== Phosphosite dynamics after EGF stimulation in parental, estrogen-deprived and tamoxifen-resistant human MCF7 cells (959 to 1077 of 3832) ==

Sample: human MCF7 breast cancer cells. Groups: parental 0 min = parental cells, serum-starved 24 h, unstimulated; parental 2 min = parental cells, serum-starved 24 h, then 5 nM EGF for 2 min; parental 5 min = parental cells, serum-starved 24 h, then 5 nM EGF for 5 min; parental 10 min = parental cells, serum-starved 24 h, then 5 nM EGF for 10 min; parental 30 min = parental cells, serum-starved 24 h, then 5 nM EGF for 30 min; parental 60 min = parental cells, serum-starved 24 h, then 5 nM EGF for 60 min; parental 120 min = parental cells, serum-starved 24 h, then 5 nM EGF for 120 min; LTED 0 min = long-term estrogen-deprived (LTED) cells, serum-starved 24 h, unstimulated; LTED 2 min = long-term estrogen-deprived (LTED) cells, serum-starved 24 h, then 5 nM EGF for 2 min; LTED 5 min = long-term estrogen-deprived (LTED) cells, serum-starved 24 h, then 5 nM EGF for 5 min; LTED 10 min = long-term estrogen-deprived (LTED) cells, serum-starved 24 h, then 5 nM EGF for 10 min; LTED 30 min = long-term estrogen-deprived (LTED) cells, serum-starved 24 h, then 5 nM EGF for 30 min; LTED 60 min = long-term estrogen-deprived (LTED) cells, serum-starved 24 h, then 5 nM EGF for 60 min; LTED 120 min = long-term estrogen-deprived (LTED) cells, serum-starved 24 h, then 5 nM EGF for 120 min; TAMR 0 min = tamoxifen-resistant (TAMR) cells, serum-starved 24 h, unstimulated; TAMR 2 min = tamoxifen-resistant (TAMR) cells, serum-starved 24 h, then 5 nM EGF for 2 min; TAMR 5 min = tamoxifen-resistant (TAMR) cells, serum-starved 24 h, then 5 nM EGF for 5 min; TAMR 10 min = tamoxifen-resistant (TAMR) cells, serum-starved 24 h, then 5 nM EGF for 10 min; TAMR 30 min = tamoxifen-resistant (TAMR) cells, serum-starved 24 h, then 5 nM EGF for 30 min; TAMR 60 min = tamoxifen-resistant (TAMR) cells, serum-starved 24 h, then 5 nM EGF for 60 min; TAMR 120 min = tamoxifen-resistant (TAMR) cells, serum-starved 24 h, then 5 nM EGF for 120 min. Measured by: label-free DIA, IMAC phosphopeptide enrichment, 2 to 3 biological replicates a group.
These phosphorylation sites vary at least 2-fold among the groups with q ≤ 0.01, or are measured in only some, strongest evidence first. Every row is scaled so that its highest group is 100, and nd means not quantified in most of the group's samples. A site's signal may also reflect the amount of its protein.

gene,site,accession,protein,parental 0 min,parental 2 min,parental 5 min,parental 10 min,parental 30 min,parental 60 min,parental 120 min,LTED 0 min,LTED 2 min,LTED 5 min,LTED 10 min,LTED 30 min,LTED 60 min,LTED 120 min,TAMR 0 min,TAMR 2 min,TAMR 5 min,TAMR 10 min,TAMR 30 min,TAMR 60 min,TAMR 120 min
TBC1D15,S675,Q8TC07,TBC1 domain family member 15,94,100,98,75,94,80,87,77,70,78,83,78,77,78,11,16,21,17,17,11,16
CLSPN,S1289,Q9HAW4,Claspin,67,67,55,65,71,76,80,94,86,82,82,88,86,100,37,21,18,31,28,34,37
C6orf141,S25,Q5SZD1,Uncharacterized protein C6orf141,95,96,92,89,72,73,100,65,70,63,60,64,61,65,nd,nd,nd,nd,nd,nd,13
TET2,S1107,Q6N021,Methylcytosine dioxygenase TET2,91,78,81,90,66,63,100,38,34,26,23,30,40,34,15,16,15,11,12,11,13
SRGAP3,S908,O43295,SLIT-ROBO Rho GTPase-activating protein 3,11,nd,11,nd,10,nd,nd,80,100,93,93,61,94,88,nd,nd,nd,nd,nd,nd,nd
NCOR2,S1595,Q9Y618,Nuclear receptor corepressor 2,72,73,70,74,81,100,64,35,30,25,40,31,25,33,19,25,25,16,10,11,15
NAV1,S391,Q8NEY1,Neuron navigator 1,21,26,25,30,29,30,28,80,90,77,78,81,86,100,20,13,12,19,20,17,23
RRM2,S20,P31350,Ribonucleoside-diphosphate reductase subunit M2,83,83,83,76,80,90,100,20,33,22,38,33,32,40,23,6,4,14,17,19,23
AKIRIN2,S21,Q53H80,Akirin-2,27,37,32,42,32,50,52,80,77,69,79,75,75,100,20,23,27,23,16,18,21
FXR2,S192,P51116,RNA-binding protein FXR2,14,14,16,15,17,19,18,19,22,30,32,25,25,17,48,83,100,74,53,45,45
VDAC1,T65,P21796,Non-selective voltage-gated ion channel VDAC1,20,18,17,16,17,19,18,55,70,48,47,62,54,64,75,100,95,66,74,80,92
CBL,S619,P22681,E3 ubiquitin-protein ligase CBL,11,13,17,11,11,12,11,26,31,45,36,30,34,20,37,30,100,61,68,50,41
MEF2D,S121,Q14814,Myocyte-specific enhancer factor 2D,12,nd,11,40,10,10,13,8,nd,17,42,37,13,nd,19,27,43,100,87,33,20
CTDSPL2,S28,Q05D32,CTD small phosphatase-like protein 2,12,15,36,73,51,22,26,27,25,44,88,90,85,65,17,61,100,89,98,72,41
NAB2,S159,Q15742,NGFI-A-binding protein 2,47,58,83,100,97,72,61,19,25,43,39,30,39,40,15,20,29,22,17,18,20
DDHD1,S8,Q8NEL9,Phospholipase DDHD1,96,100,73,89,84,92,93,47,42,36,17,37,29,35,48,25,11,35,22,31,33
SPINT2,S119,O43291,Kunitz-type protease inhibitor 2,100,78,91,72,74,51,81,40,11,26,29,26,11,8,6,5,6,5,6,4,nd
CDC25B,S249,P30305,M-phase inducer phosphatase 2,14,17,54,100,29,24,21,38,43,83,64,72,35,19,8,14,34,62,29,18,10
PDCD4,S313,Q53EL6,Programmed cell death protein 4,51,76,100,72,93,89,76,12,17,18,24,14,13,11,31,28,33,47,18,12,12
NDRG1,S2,Q92597,Protein NDRG1,44,48,38,44,58,49,43,96,100,94,89,88,89,94,7,3,23,8,16,19,12
LIMD1,S316,Q9UGP4,LIM domain-containing protein 1,23,20,19,29,17,22,17,16,13,17,21,20,24,15,71,89,96,100,73,46,42
TEPSIN,S333,Q96N21,AP-4 complex accessory subunit Tepsin,65,65,64,66,69,71,69,94,98,85,91,94,89,100,33,29,31,29,29,22,26
NUMB,S425,P49757,Protein numb homolog,100,75,92,88,94,83,63,50,47,55,64,67,57,46,27,9,nd,18,11,nd,15
ZFAND3,S129,Q9H8U3,AN1-type zinc finger protein 3,67,52,56,58,61,66,72,87,100,70,100,67,80,95,23,15,19,19,22,21,28
LEO1,S151,Q8WVC0,RNA polymerase-associated protein LEO1,13,11,14,14,20,16,18,84,100,82,55,80,52,63,10,32,14,13,22,20,26
PTPN1,S50,P18031,Tyrosine-protein phosphatase non-receptor type 1,44,41,34,38,37,47,48,100,74,67,69,66,74,93,41,20,13,19,21,33,38
KSR1,T270,Q8IVT5,Kinase suppressor of Ras 1,86,88,84,94,55,100,77,nd,6,nd,5,8,6,6,10,nd,nd,5,nd,7,nd
LEO1,S220,Q8WVC0,RNA polymerase-associated protein LEO1,10,9,10,13,14,11,17,100,89,65,69,59,62,66,11,20,19,11,10,9,18
ANK3,T1404,Q12955,Ankyrin-3,nd,nd,nd,nd,nd,2,nd,nd,76,89,80,100,93,67,nd,45,53,50,54,nd,nd
ARHGEF38,T34,Q9NXL2,Rho guanine nucleotide exchange factor 38,nd,nd,nd,nd,nd,nd,nd,nd,nd,6,nd,5,nd,7,32,100,78,83,75,32,37
TDRD3,S256,Q9H7E2,Tudor domain-containing protein 3,21,nd,76,100,52,26,21,nd,11,27,40,46,37,nd,21,45,68,71,88,54,33
GPHN,S305,Q9NQX3,Gephyrin,17,22,15,16,20,20,19,37,38,33,29,28,28,36,80,100,82,66,56,77,65
MUS81,S95,Q96NY9,Structure-specific endonuclease subunit MUS81,100,79,78,85,75,86,88,75,76,64,66,57,60,54,11,39,40,28,25,27,6
MTMR3,T731,Q13615,"Phosphatidylinositol-3,5-bisphosphate 3-phosphatase MTMR3",78,48,46,41,78,44,42,97,62,75,57,96,92,100,27,26,22,16,23,21,25
TTN,S8259,Q8WZ42,Titin,16,15,41,66,32,20,17,19,25,72,100,67,41,20,10,28,43,51,33,18,10
CDCA5,S75,Q96FF9,Sororin,8,10,36,20,9,11,11,33,46,100,87,47,40,28,12,43,56,84,31,20,19
PIK3R2,Y605,O00459,Phosphatidylinositol 3-kinase regulatory subunit beta,38,100,71,67,63,54,52,11,51,29,21,23,14,nd,nd,23,27,nd,15,nd,nd
RHBDF2,S90,Q6PJF5,Inactive rhomboid protein 2,70,58,68,100,63,82,69,17,13,17,18,19,23,15,32,35,42,29,20,16,17
PPP1R13L,S113,Q8WUF5,RelA-associated inhibitor,35,41,100,87,46,36,36,24,42,86,82,59,52,34,10,12,43,32,29,17,14
MDC1,S1068,Q14676,Mediator of DNA damage checkpoint protein 1,10,14,35,13,6,8,10,14,17,27,23,15,12,13,23,64,100,78,35,26,19
BORA,S325,Q6PGQ7,Protein aurora borealis,93,83,87,89,86,96,100,52,48,52,53,54,64,47,25,9,15,24,27,21,nd
NHERF1,S269,O14745,Na(+)/H(+) exchange regulatory cofactor NHE-RF1,39,29,29,27,37,37,37,23,24,22,21,23,27,33,76,81,68,66,91,100,80
MAP7,S161,Q14244,Ensconsin,nd,nd,nd,2,9,nd,nd,93,96,100,94,76,68,48,25,33,13,17,25,25,20
CDS2,S21,O95674,Phosphatidate cytidylyltransferase 2,22,17,23,20,22,23,14,97,90,100,71,84,71,69,31,41,41,35,35,31,43
RHPN2,T606,Q8IUC4,Rhophilin-2,33,34,48,31,28,36,33,14,26,11,17,17,15,17,95,72,72,85,89,97,100
NSD2,S437,O96028,Histone-lysine N-methyltransferase NSD2,41,36,35,38,36,36,53,91,61,75,100,74,96,78,nd,23,nd,7,19,15,nd
SHANK2,S960,Q9UPX8,SH3 and multiple ankyrin repeat domains protein 2,25,25,21,25,32,31,28,92,86,92,82,95,87,100,47,44,37,29,35,36,37
MPZL1,S221,O95297,Myelin protein zero-like protein 1,nd,nd,nd,nd,nd,nd,nd,nd,nd,nd,nd,10,nd,nd,44,69,100,50,69,55,34
HMGN1,S8,P05114,Non-histone chromosomal protein HMG-14,25,28,22,25,24,21,22,92,100,90,86,87,75,80,50,43,53,29,32,39,31
PACSIN1,S346,Q9BY11,Protein kinase C and casein kinase substrate in neurons protein 1,nd,nd,9,15,nd,nd,nd,9,nd,17,nd,nd,10,nd,28,62,100,85,74,66,63
PLEKHG5,T862,O94827,Pleckstrin homology domain-containing family G member 5,94,95,73,66,100,80,95,15,nd,18,nd,18,25,nd,nd,nd,nd,nd,nd,nd,nd
MAP2,S1324,P11137,Microtubule-associated protein 2,nd,nd,nd,nd,nd,nd,nd,88,100,99,57,85,65,66,27,47,nd,14,16,nd,10
MINK1,S763,Q8N4C8,Misshapen-like kinase 1,91,87,78,79,94,92,100,34,37,32,34,36,36,39,69,52,55,56,67,73,76
LIMA1,S726,Q9UHB6,LIM domain and actin-binding protein 1,26,19,19,26,21,22,25,100,71,56,39,55,59,59,74,97,66,42,46,46,46
PPP1R7,S37,Q15435,Protein phosphatase 1 regulatory subunit 7,22,10,12,10,14,11,nd,61,76,57,100,57,51,51,21,8,23,17,13,21,16
JPH1,S625,Q9HDC5,Junctophilin-1,nd,20,nd,18,16,nd,23,94,100,79,92,83,91,81,15,6,nd,25,23,19,23
TOM1,S160,O60784,Target of Myb1 membrane trafficking protein,7,15,43,57,8,7,8,15,12,60,72,40,40,15,5,69,100,64,19,20,8
KIF4A,T799,O95239,Chromosome-associated kinesin KIF4A,13,17,14,18,12,nd,nd,36,48,58,99,100,81,46,nd,23,34,71,25,16,6
SOS1,S1178,Q07889,Son of sevenless homolog 1,9,4,37,81,70,46,28,14,13,54,80,100,78,39,nd,8,26,18,31,25,23
EPB41L2,S39,O43491,Band 4.1-like protein 2,20,24,22,31,30,21,18,85,100,83,80,71,64,67,7,12,12,19,17,20,15
HECW2,S48,Q9P2P5,E3 ubiquitin-protein ligase HECW2,74,100,79,90,73,75,93,16,24,18,21,18,16,20,nd,nd,nd,nd,nd,nd,nd
DOP1B,S597,Q9Y3R5,Protein DOP1B,7,9,11,8,9,7,9,43,30,57,71,59,45,100,8,7,12,12,12,11,13
PRKD2,S198,Q9BZL6,Serine/threonine-protein kinase D2,nd,nd,39,55,100,49,35,nd,17,27,90,72,80,62,7,15,54,60,91,76,49
IMUP,S29,Q9GZP8,Immortalization up-regulated protein,82,81,87,78,85,94,100,41,45,41,44,39,44,45,nd,nd,nd,nd,nd,nd,nd
CEP170B,S986 and/or S988,Q9Y4F5,Centrosomal protein of 170 kDa protein B,13,13,13,12,15,11,14,56,87,84,83,100,81,80,12,14,12,nd,11,nd,5
KRT18,S42,P05783,"Keratin, type I cytoskeletal 18",90,100,91,93,99,85,90,26,23,24,22,20,21,23,22,10,9,12,12,15,13
SEC61B,S13,P60468,Protein transport protein Sec61 subunit beta,nd,10,nd,15,nd,nd,32,72,100,82,77,87,71,68,nd,14,13,5,6,nd,5
DENND4C,S1346,Q5VZ89,DENN domain-containing protein 4C,26,17,24,28,25,24,22,22,nd,20,21,18,20,18,62,62,93,100,91,78,68
CCT5,S26,P48643,T-complex protein 1 subunit epsilon,21,20,23,22,27,23,20,77,85,99,100,91,91,93,69,79,78,64,68,63,66
TNS2,S120,Q63HR2,Tensin-2,41,52,48,46,44,48,38,76,91,75,83,75,85,100,nd,26,26,17,nd,14,15
WNK1,S174,Q9H4A3,Serine/threonine-protein kinase WNK1,62,74,66,100,67,70,41,nd,5,nd,nd,nd,nd,nd,6,nd,8,4,nd,nd,nd
FOXO3,S7 and/or S12,O43524,Forkhead box protein O3,54,51,53,49,53,47,58,71,74,84,81,80,73,100,20,17,29,24,18,13,19
LSM14A,S178,Q8ND56,Protein LSM14 homolog A,18,9,12,18,13,9,9,17,nd,11,10,13,12,11,43,100,94,66,43,32,38
ZFC3H1,S1046,O60293,Zinc finger C3H1 domain-containing protein,61,46,75,100,83,58,58,14,16,25,34,32,33,22,28,61,86,77,77,61,48
LEO1,S212,Q8WVC0,RNA polymerase-associated protein LEO1,10,9,10,13,14,11,17,100,45,65,89,59,62,66,11,20,19,11,10,9,18
TRMT1L,S612,Q7Z2T5,tRNA (guanine(27)-N(2))-dimethyltransferase,20,23,22,28,22,28,nd,94,92,100,76,86,90,84,10,10,9,nd,11,7,12
MAP4,S1073,P27816,Microtubule-associated protein 4,88,88,83,74,74,86,84,92,100,92,88,82,84,99,20,14,21,14,16,16,22
MBD1,S399,Q9UIS9,Methyl-CpG-binding domain protein 1,25,24,70,91,34,29,28,15,20,38,54,28,23,21,21,45,100,85,57,44,34
KCTD12,S185,Q96CX2,BTB/POZ domain-containing protein KCTD12,67,100,54,73,68,55,81,20,15,19,10,18,13,14,19,21,11,20,13,22,20
KLC2,S151,Q9H0B6,Kinesin light chain 2,27,27,25,29,30,28,29,54,53,57,51,59,53,60,96,86,61,87,80,95,100
SYNPO2,S906,Q9UMS6,Synaptopodin-2,78,88,96,92,100,94,81,5,nd,nd,nd,nd,nd,nd,nd,nd,nd,nd,nd,nd,nd
LIMA1,S490,Q9UHB6,LIM domain and actin-binding protein 1,17,18,18,19,20,21,20,64,71,68,78,74,70,78,69,55,69,84,90,100,95
MBD2,S407,Q9UBB5,Methyl-CpG-binding domain protein 2,65,36,34,62,41,62,37,27,24,21,6,8,18,22,83,68,29,61,72,72,100
AAK1,S637,Q2M2I8,AP2-associated protein kinase 1,20,24,33,28,29,29,23,24,22,31,31,35,35,35,100,56,42,85,97,100,88
FRMD4A,S694,Q9P2Q2,FERM domain-containing protein 4A,99,100,82,94,95,90,100,17,18,15,25,18,24,26,20,8,21,22,25,28,23
PANK1,S215,Q8TE04,Pantothenate kinase 1,45,77,42,31,51,54,74,94,100,80,66,50,68,46,17,9,1,10,nd,nd,10
ZFC3H1,S655,O60293,Zinc finger C3H1 domain-containing protein,100,74,82,72,94,81,70,27,26,24,26,26,26,29,58,47,47,42,49,46,51
DENND4C,S1325,Q5VZ89,DENN domain-containing protein 4C,24,20,51,31,23,26,27,20,26,58,31,27,19,15,81,69,91,100,84,74,77
HDAC1,S406,Q13547,Histone deacetylase 1,10,13,15,33,33,20,20,17,25,36,61,100,66,38,18,39,48,59,93,58,31
SHROOM3,S1221,Q8TF72,Protein Shroom3,81,56,49,72,90,90,89,30,25,18,28,30,34,44,58,28,28,57,85,84,100
UNC13D,S150,Q70J99,Protein unc-13 homolog D,95,100,99,84,82,65,95,16,13,16,10,14,14,14,nd,nd,nd,nd,nd,nd,nd
ATRX,S819,P46100,Transcriptional regulator ATRX,100,80,76,76,65,65,67,52,46,45,41,32,26,28,38,37,34,31,28,21,25
DLG5,S1000,Q8TDM6,Disks large homolog 5,100,84,74,92,57,94,91,20,23,17,30,23,33,33,23,4,5,17,28,25,26
KRT8,S475,P05787,"Keratin, type II cytoskeletal 8",14,31,46,100,65,36,18,7,14,20,49,50,46,25,7,13,38,40,50,36,16
DOK1,S460,Q99704,Docking protein 1,78,92,84,67,100,92,92,51,60,45,44,53,47,64,24,13,nd,nd,nd,nd,nd
MTCL2,S1255,O94964,Microtubule cross-linking factor 2,95,99,90,91,71,100,90,19,39,15,35,19,32,16,nd,19,10,17,nd,nd,16
MAGI3,S991,Q5TCQ9,"Membrane-associated guanylate kinase, WW and PDZ domain-containing protein 3",nd,nd,nd,nd,nd,2,2,nd,7,5,6,7,nd,nd,20,95,94,100,76,69,22
LIN9,S309,Q5TKA1,Protein lin-9 homolog,17,17,54,49,15,14,19,22,38,65,65,43,24,18,22,45,100,91,46,27,26
MIS18BP1,T653,Q6P0N0,Mis18-binding protein 1,36,30,28,30,27,45,42,62,78,53,70,60,100,80,24,26,15,21,15,22,26
ALDH3A2,S293,P51648,Aldehyde dehydrogenase family 3 member A2,14,24,23,22,26,25,22,nd,nd,nd,21,nd,nd,nd,85,65,50,75,86,100,78
SNX17,S38,Q15036,Sorting nexin-17,22,24,16,24,25,22,23,81,83,73,81,83,86,100,16,6,18,19,22,24,30
NPAS3,S490 and/or S493,Q8IXF0,Neuronal PAS domain-containing protein 3,100,82,62,84,80,81,94,22,24,25,25,13,19,14,nd,nd,nd,nd,nd,nd,nd
UBR1,S1593,Q8IWV7,E3 ubiquitin-protein ligase UBR1,49,52,44,46,52,45,54,97,93,86,99,95,99,100,34,30,30,33,35,32,40
DNPH1,S128,O43598,5-hydroxymethyl-dUMP N-hydrolase,30,30,30,28,31,31,30,75,74,68,79,78,85,72,88,71,87,87,97,100,100
PDAP1,S178,Q13442,28 kDa heat- and acid-stable phosphoprotein,nd,3,23,45,29,20,13,35,32,52,100,79,72,50,15,31,57,55,68,34,20
IKBKG,Y374,Q9Y6K9,NF-kappa-B essential modulator,nd,45,36,41,29,43,53,70,67,90,92,100,44,35,nd,6,39,46,nd,22,nd
AHNAK,S41,Q09666,Neuroblast differentiation-associated protein AHNAK,59,49,65,100,52,62,72,47,69,87,85,95,72,42,16,15,13,16,17,16,12
ARAF,S186,P10398,Serine/threonine-protein kinase A-Raf,7,12,24,39,59,51,39,25,31,33,55,67,100,82,6,12,36,48,69,73,53
TJP2,S400,Q9UDY2,Tight junction protein 2,nd,nd,nd,nd,nd,nd,nd,nd,22,nd,nd,22,nd,nd,nd,100,nd,nd,<1,63,nd
BCAR3,S338,O75815,Breast cancer anti-estrogen resistance protein 3,54,52,41,47,41,42,24,15,14,21,8,nd,8,8,79,69,78,88,81,81,100
PRR5,S11,P85299,Proline-rich protein 5,10,13,17,18,12,22,10,22,20,18,22,26,21,24,74,100,75,79,69,74,53
PRKCD,S130,Q05655,Protein kinase C delta type,11,9,8,8,2,9,7,34,6,11,nd,9,31,12,22,100,96,18,14,14,12
MAP2,S1782,P11137,Microtubule-associated protein 2,nd,nd,nd,nd,nd,nd,nd,100,73,87,75,88,69,72,nd,23,nd,21,14,18,nd
PPM1D,T261,O15297,Protein phosphatase 1D,nd,11,9,5,5,4,6,27,100,72,28,46,43,41,10,20,32,20,10,9,15
CDK18,T154,Q07002,Cyclin-dependent kinase 18,34,36,29,30,19,31,26,19,12,17,17,16,16,21,100,70,47,75,74,85,66
RB1CC1,Y513,Q8TDY2,RB1-inducible coiled-coil protein 1,88,88,78,67,76,90,86,96,92,96,100,98,100,97,31,20,30,25,31,31,28
LEO1,S246 and/or S254 and/or S261,Q8WVC0,RNA polymerase-associated protein LEO1,12,10,29,15,11,9,10,76,78,100,83,81,55,46,11,19,8,17,6,7,18
MAST4,S137,O15021,Microtubule-associated serine/threonine-protein kinase 4,100,52,47,38,74,76,61,nd,nd,12,10,nd,10,13,nd,nd,nd,nd,nd,nd,nd
FASN,S831,P49327,Fatty acid synthase,nd,6,36,20,nd,nd,nd,nd,27,84,100,40,32,nd,nd,nd,38,27,nd,nd,nd